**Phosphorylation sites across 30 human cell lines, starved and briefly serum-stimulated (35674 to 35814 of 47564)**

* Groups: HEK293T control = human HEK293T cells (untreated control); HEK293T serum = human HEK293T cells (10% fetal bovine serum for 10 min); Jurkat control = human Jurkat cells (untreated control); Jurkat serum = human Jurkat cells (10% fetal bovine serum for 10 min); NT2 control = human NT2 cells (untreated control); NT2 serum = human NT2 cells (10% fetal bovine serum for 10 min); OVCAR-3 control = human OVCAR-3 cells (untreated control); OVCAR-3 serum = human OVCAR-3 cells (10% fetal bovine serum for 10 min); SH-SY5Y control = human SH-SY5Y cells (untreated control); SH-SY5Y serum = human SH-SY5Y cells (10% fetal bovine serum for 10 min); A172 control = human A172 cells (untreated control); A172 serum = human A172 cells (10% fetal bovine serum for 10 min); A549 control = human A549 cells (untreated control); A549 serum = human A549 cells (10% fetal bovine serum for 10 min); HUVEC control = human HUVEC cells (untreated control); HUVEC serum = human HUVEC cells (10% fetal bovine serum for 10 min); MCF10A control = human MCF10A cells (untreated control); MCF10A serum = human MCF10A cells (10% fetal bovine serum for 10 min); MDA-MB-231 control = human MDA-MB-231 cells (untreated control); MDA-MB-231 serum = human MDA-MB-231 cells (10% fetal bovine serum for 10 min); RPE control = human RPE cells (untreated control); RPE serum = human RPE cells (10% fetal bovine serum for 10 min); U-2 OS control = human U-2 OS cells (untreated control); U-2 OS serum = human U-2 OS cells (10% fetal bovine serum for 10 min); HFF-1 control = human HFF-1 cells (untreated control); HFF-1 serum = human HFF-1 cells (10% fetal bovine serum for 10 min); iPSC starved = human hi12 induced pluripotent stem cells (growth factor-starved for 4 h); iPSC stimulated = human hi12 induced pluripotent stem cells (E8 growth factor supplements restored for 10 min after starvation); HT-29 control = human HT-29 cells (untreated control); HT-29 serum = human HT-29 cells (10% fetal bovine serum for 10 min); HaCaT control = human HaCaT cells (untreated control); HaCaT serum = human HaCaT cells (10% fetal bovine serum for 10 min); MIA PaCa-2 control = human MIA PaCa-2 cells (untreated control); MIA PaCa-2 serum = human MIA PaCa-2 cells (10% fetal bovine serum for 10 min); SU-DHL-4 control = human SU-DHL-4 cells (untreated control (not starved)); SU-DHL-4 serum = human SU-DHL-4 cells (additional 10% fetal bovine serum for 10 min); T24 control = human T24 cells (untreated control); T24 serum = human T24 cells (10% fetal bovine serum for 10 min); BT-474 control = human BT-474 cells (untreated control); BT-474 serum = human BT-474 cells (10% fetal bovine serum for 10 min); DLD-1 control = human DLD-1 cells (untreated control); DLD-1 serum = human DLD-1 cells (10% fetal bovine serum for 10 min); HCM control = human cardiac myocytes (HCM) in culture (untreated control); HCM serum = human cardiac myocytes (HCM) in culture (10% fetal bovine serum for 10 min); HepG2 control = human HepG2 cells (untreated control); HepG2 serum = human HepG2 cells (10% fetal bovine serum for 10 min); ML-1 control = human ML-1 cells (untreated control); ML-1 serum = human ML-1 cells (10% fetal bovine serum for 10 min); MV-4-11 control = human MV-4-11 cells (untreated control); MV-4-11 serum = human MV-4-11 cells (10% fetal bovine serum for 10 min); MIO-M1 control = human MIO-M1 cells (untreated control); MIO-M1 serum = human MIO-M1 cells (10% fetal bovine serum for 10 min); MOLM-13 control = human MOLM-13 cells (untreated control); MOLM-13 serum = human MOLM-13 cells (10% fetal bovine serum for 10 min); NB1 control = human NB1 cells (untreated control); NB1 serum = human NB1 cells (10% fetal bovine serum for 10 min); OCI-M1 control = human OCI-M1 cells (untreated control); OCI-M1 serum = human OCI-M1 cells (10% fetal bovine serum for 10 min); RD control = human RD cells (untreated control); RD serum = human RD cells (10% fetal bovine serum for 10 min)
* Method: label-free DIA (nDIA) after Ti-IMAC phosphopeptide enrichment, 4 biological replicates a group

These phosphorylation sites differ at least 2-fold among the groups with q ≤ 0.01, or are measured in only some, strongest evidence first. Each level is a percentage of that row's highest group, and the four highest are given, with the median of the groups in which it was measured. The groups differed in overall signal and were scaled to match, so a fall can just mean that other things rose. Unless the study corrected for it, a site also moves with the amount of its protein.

MYBBP1A T1244 [Q9BQG0]: T24 control (100), Jurkat serum (100), T24 serum (53), MIA PaCa-2 control (50), median of 16 (36); TP53BP2 T700 [Q13625]: MIO-M1 control (100), MIO-M1 serum (1); TRIOBP S1318 [Q9H2D6]: ML-1 serum (100), ML-1 control (45), NB1 serum (34), NB1 control (12), median of 6 (12); TTC8 T163 [Q8TAM2]: HCM control (100), RPE control (83), RPE serum (59), HCM serum (43), median of 10 (31); HNRNPC S47 [P07910]: SU-DHL-4 control (100), SU-DHL-4 serum (74), MOLM-13 serum (25), MOLM-13 control (24), median of 12 (7); RGPD4 T1483 [Q7Z3J3]: HaCaT control (100), SU-DHL-4 serum (83), SU-DHL-4 control (80), HaCaT serum (48), median of 20 (14); PKP4 T1174 [Q99569]: A549 control (100), HaCaT serum (57), A549 serum (33), SH-SY5Y control (13), median of 8 (11); AARS1 S555 [P49588]: SU-DHL-4 serum (100), OCI-M1 serum (61), SU-DHL-4 control (40), OCI-M1 control (37), median of 14 (10); EEF2 T54 [P13639]: HaCaT control (100), MIA PaCa-2 control (55), NT2 control (49), HaCaT serum (39), median of 10 (20); CASC3 S125 [O15234]: DLD-1 control (100), NT2 serum (88), HEK293T control (72), HaCaT serum (52), median of 40 (20); LDB3 T141 [O75112]: RPE control (100), RD control (34), RPE serum (4), RD serum (3); FHDC1 S736 [Q9C0D6]: OVCAR-3 control (100), OVCAR-3 serum (74), iPSC starved (60), iPSC stimulated (59), median of 6 (59); DHX38 Y239 [Q92620]: T24 control (100), RPE serum (84), RPE control (65), T24 serum (2); PCDH19 S1045 [Q8TAB3]: OVCAR-3 serum (100), OVCAR-3 control (85), NT2 control (4), NT2 serum (4); WHAMM S663 [Q8TF30]: MCF10A serum (100), MIO-M1 serum (90), HEK293T control (86), ML-1 serum (31), median of 10 (17); TBCB S31 [Q99426]: A172 control (100), RD control (98), A172 serum (97), RD serum (90), median of 14 (42); LAS1L T91 [Q9Y4W2]: HT-29 control (100), HT-29 serum (1); FBL S126 [P22087]: OCI-M1 control (100), OCI-M1 serum (97), MOLM-13 serum (70), iPSC stimulated (64), median of 22 (17); CLIP2 S202 [Q9UDT6]: SU-DHL-4 control (100), SU-DHL-4 serum (79), HaCaT control (38), HT-29 serum (12), median of 6 (12); SRP72 S81 [O76094]: HEK293T control (100), HT-29 serum (95), HT-29 control (82), HEK293T serum (70), median of 8 (16); UBAP1 S123 [Q9NZ09]: T24 control (100), BT-474 control (88), DLD-1 serum (61), DLD-1 control (55), median of 30 (15).
SRRM2 S2141 [Q9UQ35]: HEK293T control (100), HEK293T serum (2); SIPA1L2 S1406 [Q9P2F8]: iPSC stimulated (100), OVCAR-3 serum (52), iPSC starved (2), OVCAR-3 control (1); NAV3 S1287 [Q8IVL0]: MV-4-11 serum (100), MV-4-11 control (99), HFF-1 control (87), HFF-1 serum (74), median of 8 (33); RAPGEF2 S1316 [Q9Y4G8]: U-2 OS serum (100), ML-1 serum (94), U-2 OS control (90), OCI-M1 control (84), median of 20 (56); MECP2 S486 [P51608]: T24 control (100), T24 serum (82), HEK293T control (10), HEK293T serum (3); INCENP S235 [Q9NQS7]: MDA-MB-231 serum (100), SH-SY5Y serum (92), OVCAR-3 control (84), T24 serum (83), median of 24 (41); RAB11FIP5 S588 [Q9BXF6]: MDA-MB-231 serum (100), HCM serum (94), HFF-1 control (77), HFF-1 serum (67), median of 12 (51); TRMT6 T291 [Q9UJA5]: T24 serum (100), MIA PaCa-2 control (63), MIA PaCa-2 serum (54), SU-DHL-4 serum (44), median of 8 (31); ADCY6 S54 [O43306]: HFF-1 serum (100), HFF-1 control (67), RPE serum (62), HT-29 serum (60), median of 50 (28); NRF1 S136 [Q16656]: Jurkat control (100), Jurkat serum (97), HepG2 serum (85), MV-4-11 serum (83), median of 50 (44); CHRM3 S291 [P20309]: OVCAR-3 control (100), OVCAR-3 serum (61), A172 control (7), A172 serum (2); PRPF4 S34 [O43172]: MOLM-13 serum (100), MIA PaCa-2 control (95), MOLM-13 control (91), iPSC starved (80), median of 14 (62); SEPTIN9 T38 [Q9UHD8]: A172 serum (100), OVCAR-3 serum (51), Jurkat control (38), A172 control (17), median of 6 (17); SLK S446 [Q9H2G2]: MDA-MB-231 serum (100), MCF10A serum (97), U-2 OS serum (77), OVCAR-3 serum (55), median of 8 (46); SYNJ1 S1083 [O43426]: A172 control (100), A172 serum (45), MDA-MB-231 control (44), MDA-MB-231 serum (42), median of 12 (23); MED4 S105 [Q9NPJ6]: SU-DHL-4 control (100), SU-DHL-4 serum (97), HaCaT control (29), HaCaT serum (27), median of 8 (5); GAPVD1 S766 [Q14C86]: A172 serum (100), MIA PaCa-2 serum (59), MDA-MB-231 serum (39), MIA PaCa-2 control (26), median of 10 (24); EPPK1 S3251 [P58107]: BT-474 control (100), BT-474 serum (86), ML-1 serum (16), ML-1 control (9); PAX8 S209 [Q06710]: OVCAR-3 serum (100), OVCAR-3 control (70), T24 serum (31), T24 control (3); TRIM29 S28 [Q14134]: HaCaT control (100), HaCaT serum (97), HT-29 serum (20), MCF10A serum (12), median of 6 (12); MAP7 S242 [Q14244]: HT-29 serum (100), HT-29 control (66), DLD-1 control (37), BT-474 control (24), median of 8 (12).
CCDC86 S50 [Q9H6F5]: iPSC stimulated (100), NT2 serum (96), HaCaT control (81), U-2 OS serum (77), median of 42 (33); UHRF1 S165 [Q96T88]: SU-DHL-4 control (100), SU-DHL-4 serum (85), MV-4-11 control (78), MV-4-11 serum (68), median of 18 (38); SDK2 T2082 [Q58EX2]: HEK293T control (100), HEK293T serum (3); ASAP2 S809 [O43150]: HT-29 control (100), HT-29 serum (61), T24 control (44), OVCAR-3 control (39), median of 8 (31); BAZ1B S347 [Q9UIG0]: MIO-M1 serum (100), U-2 OS serum (72), SH-SY5Y serum (61), MIO-M1 control (50), median of 6 (50); CCDC6 S395 [Q16204]: iPSC starved (100), OVCAR-3 control (89), OCI-M1 serum (57), OVCAR-3 serum (49), median of 6 (49); FLNC T2446 [Q14315]: MIO-M1 control (100), HUVEC control (88), HUVEC serum (88), MIO-M1 serum (71), median of 6 (71); SLC7A11 S11 [Q9UPY5]: A549 serum (100), A549 control (85), MIO-M1 serum (19), T24 control (18), median of 8 (9); ZNF142 S904 [P52746]: NB1 control (100), RD control (76), RD serum (67), NB1 serum (67), median of 8 (39); CASKIN1 T640 [Q8WXD9]: SH-SY5Y serum (100), HEK293T serum (18), BT-474 serum (17), MIA PaCa-2 serum (12), median of 10 (4); SPPL2B S511 [Q8TCT7]: HUVEC control (100), HUVEC serum (48), BT-474 control (11), MIO-M1 serum (10), median of 14 (7); KANSL1 Y983 [Q7Z3B3]: SU-DHL-4 serum (100), SU-DHL-4 control (97), A549 control (16), A549 serum (3); GPX7 S109 [Q96SL4]: RD serum (100), RD control (98), HCM serum (18), HCM control (14), median of 6 (14); TLE1 S284 [Q04724]: OVCAR-3 serum (100), MIO-M1 serum (47), MIO-M1 control (34), OVCAR-3 control (3); PCM1 S1891 [Q15154]: OCI-M1 serum (100), Jurkat serum (97), DLD-1 serum (93), OCI-M1 control (92), median of 40 (61); PGM2 T163 [Q96G03]: MCF10A control (100), RD control (18), iPSC stimulated (6), iPSC starved (5), median of 6 (5); DSG2 T751 [Q14126]: HT-29 control (100), HepG2 control (84), BT-474 control (83), HepG2 serum (83), median of 6 (83); BRF1 S564 [Q92994]: U-2 OS serum (100), U-2 OS control (34), iPSC starved (11), iPSC stimulated (2); PRPS2 S8 [P11908]: HEK293T control (100), SH-SY5Y serum (23), SH-SY5Y control (19), MDA-MB-231 control (9), median of 6 (9); SH2D3A S158 [Q9BRG2]: HT-29 control (100), HT-29 serum (77), DLD-1 control (57), MCF10A control (40), median of 12 (17); ZNF813 T73 [Q6ZN06]: MIA PaCa-2 control (100), iPSC starved (97), iPSC stimulated (95), MIA PaCa-2 serum (67), median of 6 (67).
HSPD1 S187 [P10809]: HepG2 control (100), HepG2 serum (50), MOLM-13 control (6), MV-4-11 control (6), median of 14 (6); BEGAIN S506 [Q9BUH8]: NB1 control (100), MIA PaCa-2 control (39), NB1 serum (25), MIA PaCa-2 serum (25), median of 8 (8); TNS2 S589 [Q63HR2]: ML-1 serum (100), ML-1 control (72), HUVEC serum (56), HFF-1 serum (37), median of 10 (35); SASH3 S38 [O75995]: Jurkat control (100), SU-DHL-4 serum (37), SU-DHL-4 control (37), MV-4-11 serum (32), median of 8 (30); IPO4 S82 [Q8TEX9]: HepG2 serum (100), HepG2 control (88), MOLM-13 serum (80), OCI-M1 serum (69), median of 16 (42); RPA1 Y470 [P27694]: MV-4-11 control (100), MV-4-11 serum (98), HEK293T control (3), HEK293T serum (2); CZIB Y151 [Q9NWV4]: MV-4-11 serum (100), MV-4-11 control (71), MOLM-13 serum (32), SU-DHL-4 control (10), median of 6 (10); KDR Y951 [P35968]: HUVEC serum (100), HCM control (12), HCM serum (11), HUVEC control (9); KCNK5 S266 [O95279]: MIA PaCa-2 serum (100), MIA PaCa-2 control (39), NT2 control (24), OCI-M1 serum (21), median of 10 (19); CLMN T163 [Q96JQ2]: A549 control (100), A549 serum (1); UQCRC2 S303 [P22695]: MCF10A control (100), MCF10A serum (45), ML-1 control (15), ML-1 serum (13), median of 6 (13); SRRT T549 [Q9BXP5]: DLD-1 control (100), DLD-1 serum (54), NT2 control (14), SU-DHL-4 serum (12), median of 6 (12); SRRM2 S914 [Q9UQ35]: HEK293T control (100), Jurkat control (64), Jurkat serum (13), HEK293T serum (5); EPN3 S534 [Q9H201]: OVCAR-3 control (100), OVCAR-3 serum (58), MCF10A serum (26), MCF10A control (1); PARD3 S850 [Q8TEW0]: SH-SY5Y control (100), A172 control (93), U-2 OS control (67), SH-SY5Y serum (32), median of 8 (28); URB1 S1097 [O60287]: MOLM-13 serum (100), MOLM-13 control (79), Jurkat serum (34), SU-DHL-4 serum (24), median of 6 (24); PPP1R3F S429 [Q6ZSY5]: MDA-MB-231 serum (100), MDA-MB-231 control (70), ML-1 control (7), ML-1 serum (3); PPCS S265 [Q9HAB8]: MCF10A control (100), HUVEC serum (74), MCF10A serum (56), BT-474 control (55), median of 14 (30); SBF2 S1279 [Q86WG5]: BT-474 serum (100), BT-474 control (97), HT-29 serum (67), T24 control (64), median of 10 (45); COG3 S212 [Q96JB2]: DLD-1 control (100), DLD-1 serum (87), BT-474 control (77), MCF10A serum (66), median of 14 (47); POLDIP3 T138 [Q9BY77]: MIA PaCa-2 control (100), iPSC stimulated (84), MDA-MB-231 control (58), MIA PaCa-2 serum (39), median of 10 (9).
ZDHHC5 S647 [Q9C0B5]: HepG2 control (100), HepG2 serum (87), MDA-MB-231 control (75), RPE control (61), median of 6 (61); CMPK1 S180 [P30085]: MCF10A serum (100), RPE control (79), MV-4-11 serum (76), MOLM-13 serum (58), median of 12 (29); CEP170 S576 [Q5SW79]: U-2 OS serum (100), T24 control (79), T24 serum (63), U-2 OS control (<1); RELL1 S166 [Q8IUW5]: MCF10A serum (100), A549 serum (52), MV-4-11 control (45), MV-4-11 serum (40), median of 8 (38); CADM4 T357 [Q8NFZ8]: RPE control (100), RPE serum (2); SMG9 S25 [Q9H0W8]: HepG2 serum (100), HepG2 control (97), U-2 OS serum (74), A549 control (70), median of 16 (35); FES S408 [P07332]: MV-4-11 serum (100), MV-4-11 control (96), MOLM-13 serum (75), MOLM-13 control (63), median of 6 (63); FBXO43 S121 [Q4G163]: MOLM-13 control (100), MOLM-13 serum (96), Jurkat control (40), SU-DHL-4 serum (28), median of 18 (17); DPF2 S113 [Q92785]: MV-4-11 serum (100), MV-4-11 control (86), DLD-1 serum (19), U-2 OS control (19), median of 18 (8); ANKRD13A S248 [Q8IZ07]: SU-DHL-4 control (100), SU-DHL-4 serum (83), MOLM-13 serum (16), MOLM-13 control (13), median of 6 (13); LEMD3 S382 [Q9Y2U8]: HaCaT serum (100), MV-4-11 control (88), MV-4-11 serum (72), T24 serum (30), median of 6 (30); WAS S221 [P42768]: OCI-M1 serum (100), OCI-M1 control (96), MOLM-13 serum (95), MOLM-13 control (94), median of 10 (71); NUMA1 S388 [Q14980]: HUVEC serum (100), MOLM-13 serum (92), MOLM-13 control (76), HUVEC control (73), median of 8 (40); PHF20L1 S368 [A8MW92]: MOLM-13 control (100), MOLM-13 serum (94), SU-DHL-4 control (76), Jurkat serum (57), median of 18 (25); IRX5 S385 [P78411]: MCF10A control (100), MCF10A serum (64), BT-474 control (58), BT-474 serum (34), median of 10 (14); FAT1 T4257 [Q14517]: DLD-1 control (100), DLD-1 serum (47), HFF-1 serum (14), iPSC stimulated (13), median of 6 (13); UBR4 T3 [Q5T4S7]: NT2 serum (100), NT2 control (2); DSN1 S77 [Q9H410]: MDA-MB-231 serum (100), BT-474 serum (69), MDA-MB-231 control (59), BT-474 control (59), median of 28 (39); ADCYAP1R1 S447 [P41586]: NB1 control (100), NB1 serum (68), SH-SY5Y control (12), SH-SY5Y serum (9), median of 6 (9); PHRF1 T333 [Q9P1Y6]: iPSC starved (100), iPSC stimulated (89), OCI-M1 serum (21), HEK293T serum (20), median of 12 (7); MYO18A S1974 [Q92614]: A172 control (100), A172 serum (88), A549 control (40), RPE control (36), median of 14 (20).
CRTC1 T149 [Q6UUV9]: SU-DHL-4 control (100), MV-4-11 serum (84), MV-4-11 control (70), SU-DHL-4 serum (3); GAS2L1 S620 [Q99501]: HCM control (100), BT-474 serum (89), HUVEC control (55), HCM serum (38), median of 8 (38); RUVBL1 S387 [Q9Y265]: SH-SY5Y serum (100), OCI-M1 control (92), DLD-1 control (74), DLD-1 serum (73), median of 18 (45); OPLAH S419 [O14841]: HepG2 control (100), HepG2 serum (48), iPSC stimulated (15), T24 control (15), median of 8 (12); MMTAG2 S155 [Q9BU76]: OCI-M1 control (100), OCI-M1 serum (47), HEK293T serum (45), T24 serum (37), median of 14 (11); SPTBN1 S733 [Q01082]: HCM control (100), HCM serum (78), iPSC starved (76), HUVEC serum (66), median of 16 (25); VAPB T150 [O95292]: BT-474 serum (100), HaCaT control (48), T24 control (47), T24 serum (47), median of 10 (21); TPD52L2 S195 [O43399]: HCM serum (100), A172 serum (16), A172 control (10), HCM control (7), median of 6 (7); KIAA0232 S1082 [Q92628]: MOLM-13 serum (100), MOLM-13 control (91), NT2 serum (47), A549 control (42), median of 12 (14); ARCN1 S192 [P48444]: RPE serum (100), MCF10A serum (39), MIO-M1 serum (34), RPE control (31), median of 38 (10); POGZ S1367 [Q7Z3K3]: SH-SY5Y control (100), SH-SY5Y serum (69), NT2 serum (57), BT-474 control (35), median of 8 (31); CAMSAP3 S1076 [Q9P1Y5]: iPSC starved (100), MCF10A serum (98), HT-29 control (94), HT-29 serum (90), median of 20 (36); DAZAP1 S195 [Q96EP5]: HEK293T control (100), SH-SY5Y control (93), SU-DHL-4 control (78), Jurkat control (77), median of 34 (30); GRAMD1B S409 [Q3KR37]: MOLM-13 serum (100), MOLM-13 control (69), ML-1 control (4), ML-1 serum (2); AHNAK2 S2166 [Q8IVF2]: A172 serum (100), A172 control (82), MDA-MB-231 control (7), MDA-MB-231 serum (3); VARS1 S299 [P26640]: HFF-1 control (100), HFF-1 serum (1); TRPV4 T112 [Q9HBA0]: MCF10A serum (100), U-2 OS serum (97), HaCaT serum (70), U-2 OS control (69), median of 8 (49); VPS13C S1398 [Q709C8]: T24 serum (100), RPE serum (71), A549 serum (59), A549 control (58), median of 28 (20); ITGB8 S736 [P26012]: ML-1 control (100), MIO-M1 serum (77), ML-1 serum (43), MIO-M1 control (41), median of 6 (41); HSP90AB1 S586 [P08238]: NB1 control (100), NB1 serum (79), DLD-1 control (37), MDA-MB-231 control (19), median of 6 (19); DOCK11 S1208 [Q5JSL3]: MV-4-11 serum (100), MIA PaCa-2 serum (98), MIA PaCa-2 control (68), MV-4-11 control (32), median of 14 (11).
MACF1 S808 [Q9UPN3]: SH-SY5Y serum (100), HEK293T serum (52), SH-SY5Y control (49), HEK293T control (15), median of 6 (15); POLM Y362 [Q9NP87]: NT2 control (100), HaCaT control (92), MDA-MB-231 control (86), BT-474 control (62), median of 18 (24); CHRM2 S288 [P08172]: HFF-1 serum (100), HFF-1 control (96), NB1 serum (9), NB1 control (8); DNM3 S773 [Q9UQ16]: OVCAR-3 control (100), ML-1 control (76), OVCAR-3 serum (60), iPSC starved (45), median of 12 (38); MSN T539 [P26038]: HCM serum (100), HCM control (87), MV-4-11 serum (77), MV-4-11 control (44), median of 12 (33); RTCB S157 [Q9Y3I0]: HUVEC control (100), HUVEC serum (43), OCI-M1 control (26), Jurkat serum (25), median of 14 (16); ZDHHC5 S362 [Q9C0B5]: HaCaT control (100), HaCaT serum (63), MCF10A control (41), DLD-1 control (22), median of 6 (22); RBM10 Y527 [P98175]: SU-DHL-4 serum (100), HFF-1 serum (86), NT2 control (80), T24 serum (78), median of 24 (39); MARK1 T487 [Q9P0L2]: NB1 control (100), NB1 serum (92), iPSC starved (28), iPSC stimulated (1); COPA S924 [P53621]: RPE serum (100), MCF10A control (76), MCF10A serum (50), NB1 control (47), median of 14 (34); CREB1 S257 [P16220]: HaCaT serum (100), A549 control (94), HFF-1 control (85), HT-29 serum (83), median of 60 (43); IKZF4 S241 [Q9H2S9]: OCI-M1 control (100), NB1 control (57), OCI-M1 serum (52), MV-4-11 control (28), median of 10 (22); KCNH1 S964 [O95259]: NB1 serum (100), NB1 control (87), ML-1 serum (6), ML-1 control (5); RAD54L T31 [Q92698]: Jurkat serum (100), OCI-M1 control (81), OCI-M1 serum (78), Jurkat control (70), median of 6 (70); ENPP1 S809 [P22413]: HepG2 serum (100), HepG2 control (81), U-2 OS serum (19), DLD-1 serum (15), median of 6 (15).